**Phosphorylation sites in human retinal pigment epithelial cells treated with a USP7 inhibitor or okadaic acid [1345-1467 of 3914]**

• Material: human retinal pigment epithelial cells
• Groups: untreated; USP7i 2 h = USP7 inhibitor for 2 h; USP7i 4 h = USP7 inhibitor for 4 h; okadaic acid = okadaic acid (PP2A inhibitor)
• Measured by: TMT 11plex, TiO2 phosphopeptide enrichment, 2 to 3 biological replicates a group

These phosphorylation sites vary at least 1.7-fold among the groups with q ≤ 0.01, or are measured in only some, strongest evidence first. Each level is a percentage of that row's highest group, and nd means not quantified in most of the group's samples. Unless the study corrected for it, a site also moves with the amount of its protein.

| gene | residue | accession | description | untreated | USP7i 2 h | USP7i 4 h | okadaic acid |
| --- | --- | --- | --- | --- | --- | --- | --- |
| NCAPD3 | S1384 | P42695 | Condensin-2 complex subunit D3 | 100 | 30 | 30 | 69 |
| THRAP3 | S237 | Q9Y2W1 | Thyroid hormone receptor-associated protein 3 | 37 | 41 | 46 | 100 |
| AARS1 | S249 | P49588 | Alanine--tRNA ligase, cytoplasmic | 31 | 64 | 100 | 58 |
| NCBP2 | S13 | P52298 | Nuclear cap-binding protein subunit 2 | 37 | 72 | 100 | 87 |
| AHNAK | S658 | Q09666 | Neuroblast differentiation-associated protein AHNAK | 42 | 39 | 47 | 100 |
| AKAP12 | T1116 | Q02952 | A-kinase anchor protein 12 | 42 | 74 | 100 | 41 |
| STK4 | T340 | Q13043 | Serine/threonine-protein kinase 4 | 25 | 45 | 32 | 100 |
| RRBP1 | T196 | Q9P2E9 | Ribosome-binding protein 1 | 38 | 42 | 41 | 100 |
| AHNAK | S4520 | Q09666 | Neuroblast differentiation-associated protein AHNAK | 38 | 37 | 55 | 100 |
| AHCYL2 | S2 | Q96HN2 | Adenosylhomocysteinase 3 | 35 | 36 | 40 | 100 |
| MSH6 | S79 | P52701 | DNA mismatch repair protein Msh6 | 33 | 40 | 48 | 100 |
| MATR3 | S109 | P43243 | Matrin-3 | 24 | 24 | 39 | 100 |
| ZZEF1 | S1537 and/or S1540 | O43149 | Zinc finger ZZ-type and EF-hand domain-containing protein 1 | 29 | 66 | 96 | 100 |
| CKAP2L | S287 | Q8IYA6 | Cytoskeleton-associated protein 2-like | 26 | 53 | 100 | 37 |
| CBL | S526 | P22681 | E3 ubiquitin-protein ligase CBL | 28 | 26 | 31 | 100 |
| MKI67 | T1335 | P46013 | Proliferation marker protein Ki-67 | 37 | 73 | 100 | 50 |
| BNC2 | S515 | Q6ZN30 | Zinc finger protein basonuclin-2 | 30 | 55 | 100 | 37 |
| NUFIP2 | S112 | Q7Z417 | FMR1-interacting protein NUFIP2 | 43 | 37 | 39 | 100 |
| RBM25 | S677 | P49756 | RNA-binding protein 25 | 100 | 48 | 39 | 86 |
| LMO7 | S300 | Q8WWI1 | LIM domain only protein 7 | 31 | 57 | 100 | 77 |
| SNX17 | S437 | Q15036 | Sorting nexin-17 | 87 | 40 | 31 | 100 |
| ZCCHC8 | S658 | Q6NZY4 | Zinc finger CCHC domain-containing protein 8 | 35 | 100 | 99 | 66 |
| MKI67 | T2231 | P46013 | Proliferation marker protein Ki-67 | 35 | 44 | 42 | 100 |
| GTSE1 | S496 | Q9NYZ3 | G2 and S phase-expressed protein 1 | 39 | 33 | 34 | 100 |
| AHNAK2 | S593 | Q8IVF2 | Protein AHNAK2 | 40 | 75 | 88 | 100 |
| ECHDC1 | S16 | Q9NTX5 | Ethylmalonyl-CoA decarboxylase | 34 | 72 | 64 | 100 |
| FSD1 | S313 | Q9BTV5 | Fibronectin type III and SPRY domain-containing protein 1 | 37 | 39 | 41 | 100 |
| PPP1R18 | S195 | Q6NYC8 | Phostensin | 42 | 82 | 100 | 76 |
| KIFAP3 | S60 | Q92845 | Kinesin-associated protein 3 | 36 | 88 | 71 | 100 |
| FRMD6 | S542 | Q96NE9 | FERM domain-containing protein 6 | 46 | 47 | 36 | 100 |
| PAWR | S231 | Q96IZ0 | PRKC apoptosis WT1 regulator protein | 35 | 56 | 100 | 59 |
| AHNAK | S5867 | Q09666 | Neuroblast differentiation-associated protein AHNAK | 100 | 77 | 83 | 34 |
| ANXA2/ANXA2P2 | S12 | P07355 | Annexin A2 | 40 | 95 | 100 | 59 |
| DDX17 | S671 | Q92841 | Probable ATP-dependent RNA helicase DDX17 | 39 | 47 | 47 | 100 |
| NOSIP | S36 | Q9Y314 | Nitric oxide synthase-interacting protein | 44 | 41 | 41 | 100 |
| PPP2R5D | S88 | Q14738 | Serine/threonine-protein phosphatase 2A 56 kDa regulatory subunit delta isoform | 37 | 80 | 68 | 100 |
| SVIL | S238 | O95425 | Supervillin | 44 | 42 | 41 | 100 |
| KIF22 | S412 | Q14807 | Kinesin-like protein KIF22 | 53 | 56 | 100 | 33 |
| NUCKS1 | S50 | Q9H1E3 | Nuclear ubiquitous casein and cyclin-dependent kinase substrate 1 | 47 | 53 | 33 | 100 |
| INF2 | S1136 | Q27J81 | Inverted formin-2 | 45 | 37 | 46 | 100 |
| SRSF9 | S189 | Q13242 | Serine/arginine-rich splicing factor 9 | 93 | 56 | 37 | 100 |
| MAP4K5 | T333 | Q9Y4K4 | Mitogen-activated protein kinase kinase kinase kinase 5 | 41 | 39 | 40 | 100 |
| PKN1/PKN2 | S495 | Q16512 | Serine/threonine-protein kinase N1 | 29 | 58 | 77 | 100 |
| NQO1 | S82 | P15559 | NAD(P)H dehydrogenase [quinone] 1 | 35 | 50 | 100 | 33 |
| EIF4B | S312 | P23588 | Eukaryotic translation initiation factor 4B | 37 | 43 | 64 | 100 |
| RBM10 | S845 | P98175 | RNA-binding protein 10 | 32 | 45 | 88 | 100 |
| CIC | T1344 | Q96RK0 | Protein capicua homolog | 100 | 75 | 65 | 36 |
| DDX3X | S90 | O00571 | ATP-dependent RNA helicase DDX3X | 37 | 46 | 51 | 100 |
| MYH10 | S1937 | P35580 | Myosin-10 | 35 | 40 | 53 | 100 |
| STK26 | S4 | Q9P289 | Serine/threonine-protein kinase 26 | 41 | 98 | 100 | 84 |
| SRSF9 | S216 | Q13242 | Serine/arginine-rich splicing factor 9 | 100 | 39 | 39 | 88 |
| CKAP4 | S26 | Q07065 | Cytoskeleton-associated protein 4 | 57 | 34 | 39 | 100 |
| ZFP36 | S323 | P26651 | mRNA decay activator protein ZFP36 | 37 | 38 | 30 | 100 |
| RSBN1 | S92 | Q5VWQ0 | Lysine-specific demethylase 9 | 80 | 100 | 92 | 38 |
| TBC1D10B | T135 | Q4KMP7 | TBC1 domain family member 10B | 32 | 52 | 58 | 100 |
| RRP12 | T77 | Q5JTH9 | RRP12-like protein | 40 | 86 | 100 | 86 |
| LMO7 | T278 | Q8WWI1 | LIM domain only protein 7 | 30 | 43 | 87 | 100 |
| CRYBG3 | S135 | Q68DQ2 | Very large A-kinase anchor protein | 36 | 57 | 56 | 100 |
| ARGLU1 | S93 | Q9NWB6 | Arginine and glutamate-rich protein 1 | 38 | 55 | 45 | 100 |
| PHLDB1 | S489 | Q86UU1 | Pleckstrin homology-like domain family B member 1 | 29 | 56 | 100 | 82 |
| H1-10 | S2 | Q92522 | Histone H1.10 | 33 | 59 | 100 | 53 |
| SRRM2 | S2121 | Q9UQ35 | Serine/arginine repetitive matrix protein 2 | 82 | 36 | 43 | 100 |
| XIAP | S5 | P98170 | E3 ubiquitin-protein ligase XIAP | 31 | 33 | 36 | 100 |
| RO60 | S19 | P10155 | RNA-binding protein RO60 | 38 | 37 | 38 | 100 |
| NAA10 | S186 | P41227 | N-alpha-acetyltransferase 10 | 100 | 41 | 30 | 56 |
| RPL26/RPL26L1 | S31 | P61254 | Large ribosomal subunit protein uL24 | 29 | 60 | 100 | 41 |
| RBM8A | S42 | Q9Y5S9 | RNA-binding protein 8A | 65 | 48 | 43 | 100 |
| RETREG3 | S26 | Q86VR2 | Reticulophagy regulator 3 | 41 | 73 | 75 | 100 |
| RSBN1L | T342 | Q6PCB5 | Lysine-specific demethylase RSBN1L | 30 | 95 | 100 | 48 |
| NADSYN1 | S701 | Q6IA69 | Glutamine-dependent NAD(+) synthetase | 31 | 34 | 40 | 100 |
| LUZP1 | T958 | Q86V48 | Leucine zipper protein 1 | 35 | 62 | 100 | 60 |
| DNM1L | S529 | O00429 | Dynamin-1-like protein | 41 | 37 | 43 | 100 |
| PDCD11 | T1012 | Q14690 | Protein RRP5 homolog | 34 | 67 | 100 | 30 |
| PML | S480 | P29590 | Protein PML | 39 | 36 | 30 | 100 |
| PPP1R35 | S52 | Q8TAP8 | Protein phosphatase 1 regulatory subunit 35 | 45 | 65 | 100 | 34 |
| HMGN1/HMGN4/HMGN2/… | S25 | P05114 | Non-histone chromosomal protein HMG-14 | 31 | 53 | 60 | 100 |
| GTF2I | S515 | P78347 | General transcription factor II-I | 31 | 66 | 100 | 58 |
| MAP1B | S1801 | P46821 | Microtubule-associated protein 1B | 40 | 73 | 68 | 100 |
| PHKA2 | S735 | P46019 | Phosphorylase b kinase regulatory subunit alpha, liver isoform | 31 | 47 | 82 | 100 |
| ARL2BP | S153 | Q9Y2Y0 | ADP-ribosylation factor-like protein 2-binding protein | 65 | 40 | 46 | 100 |
| SPAG9 | S229 | O60271 | C-Jun-amino-terminal kinase-interacting protein 4 | 41 | 49 | 49 | 100 |
| HJURP | S520 | Q8NCD3 | Holliday junction recognition protein | 41 | 33 | 31 | 100 |
| DLGAP5 | S618 | Q15398 | Disks large-associated protein 5 | 37 | 80 | 100 | 52 |
| MAP4 | T282 | P27816 | Microtubule-associated protein 4 | 44 | 41 | 38 | 100 |
| EEF1B2 | S128 | P24534 | Elongation factor 1-beta | 22 | 68 | 100 | 46 |
| TACC1 | T257 | O75410 | Transforming acidic coiled-coil-containing protein 1 | 35 | 38 | 35 | 100 |
| TTC4 | S16 | O95801 | Tetratricopeptide repeat protein 4 | 29 | 23 | 26 | 100 |
| NAP1L4 | S7 | Q99733 | Nucleosome assembly protein 1-like 4 | 56 | 38 | 39 | 100 |
| SNX27 | S62 | Q96L92 | Sorting nexin-27 | 61 | 41 | 38 | 100 |
| CEP170 | S667 | Q5SW79 | Centrosomal protein of 170 kDa | 33 | 66 | 100 | 88 |
| WASHC2A/WASHC2C | S653 | Q641Q2 | WASH complex subunit 2A | 33 | 58 | 58 | 100 |
| WBP11 | S604 | Q9Y2W2 | WW domain-binding protein 11 | 28 | 34 | 28 | 100 |
| SNRNP27 | S59 and/or S61 | Q8WVK2 | U4/U6.U5 small nuclear ribonucleoprotein 27 kDa protein | 100 | 58 | 56 | 42 |
| VIM | S51 | P08670 | Vimentin | 31 | 34 | 50 | 100 |
| TMEM237 | S106 | Q96Q45 | Transmembrane protein 237 | 36 | 61 | 58 | 100 |
| PI4KB | T517 | Q9UBF8 | Phosphatidylinositol 4-kinase beta | 43 | 45 | 44 | 100 |
| AHNAK2 | S4185 | Q8IVF2 | Protein AHNAK2 | 41 | 82 | 97 | 100 |
| PHIP | S1315 | Q8WWQ0 | PH-interacting protein | 40 | 46 | 30 | 100 |
| DPYSL3 | S539 | Q14195 | Dihydropyrimidinase-related protein 3 | 49 | 45 | 46 | 100 |
| UBAP2L | T93 | Q14157 | Ubiquitin-associated protein 2-like | 38 | 36 | 32 | 100 |
| DLGAP5 | S415 | Q15398 | Disks large-associated protein 5 | 30 | 31 | 34 | 100 |
| TAF15 | S228 | Q92804 | TATA-binding protein-associated factor 2N | 61 | 44 | 39 | 100 |
| PATL1 | S120 | Q86TB9 | Protein PAT1 homolog 1 | 41 | 38 | 38 | 100 |
| ARHGEF28 | S558 | Q8N1W1 | Rho guanine nucleotide exchange factor 28 | 59 | 34 | 37 | 100 |
| TUBA1B/TUBA1A/TUBA3D/… | T361 | P68363 | Tubulin alpha-1B chain | 35 | 59 | 100 | 44 |
| TRIOBP | S1796 | Q9H2D6 | TRIO and F-actin-binding protein | 41 | 86 | 100 | 73 |
| HAUS6 | S908 | Q7Z4H7 | HAUS augmin-like complex subunit 6 | 38 | 41 | 44 | 100 |
| CNN3/CNN2 | S13 | Q15417 | Calponin-3 | 40 | 58 | 89 | 100 |
| SEPTIN9 | T49 | Q9UHD8 | Septin-9 | 29 | 28 | 36 | 100 |
| NFIB | S265 | O00712 | Nuclear factor 1 B-type | 100 | 57 | 47 | 38 |
| STIM1 | S575 | Q13586 | Stromal interaction molecule 1 | 55 | 40 | 43 | 100 |
| AHNAK | S2150 | Q09666 | Neuroblast differentiation-associated protein AHNAK | 38 | 37 | 57 | 100 |
| UACA | S271 | Q9BZF9 | Uveal autoantigen with coiled-coil domains and ankyrin repeats | 41 | 48 | 54 | 100 |
| AHNAK | T551 | Q09666 | Neuroblast differentiation-associated protein AHNAK | 33 | 42 | 53 | 100 |
| MTMR3 | S633 | Q13615 | Phosphatidylinositol-3,5-bisphosphate 3-phosphatase MTMR3 | 100 | 70 | 64 | 42 |
| HERC1 | S1406 | Q15751 | Probable E3 ubiquitin-protein ligase HERC1 | 83 | 43 | 41 | 100 |
| TRA2A | S236 | Q13595 | Transformer-2 protein homolog alpha | 28 | 74 | 78 | 100 |
| MKI67 | T1531 | P46013 | Proliferation marker protein Ki-67 | 33 | 44 | 45 | 100 |
| RABEP2 | S189 and/or S193 | Q9H5N1 | Rab GTPase-binding effector protein 2 | 39 | 47 | 51 | 100 |
| CAST | S243 | P20810 | Calpastatin | 100 | 52 | 41 | 96 |
| TBC1D9B | S407 | Q66K14 | TBC1 domain family member 9B | 43 | 81 | 100 | 76 |
| ZC3H13 | S204 | Q5T200 | Zinc finger CCCH domain-containing protein 13 | 100 | 66 | 53 | 36 |
| AHNAK | S1747 | Q09666 | Neuroblast differentiation-associated protein AHNAK | 42 | 55 | 90 | 100 |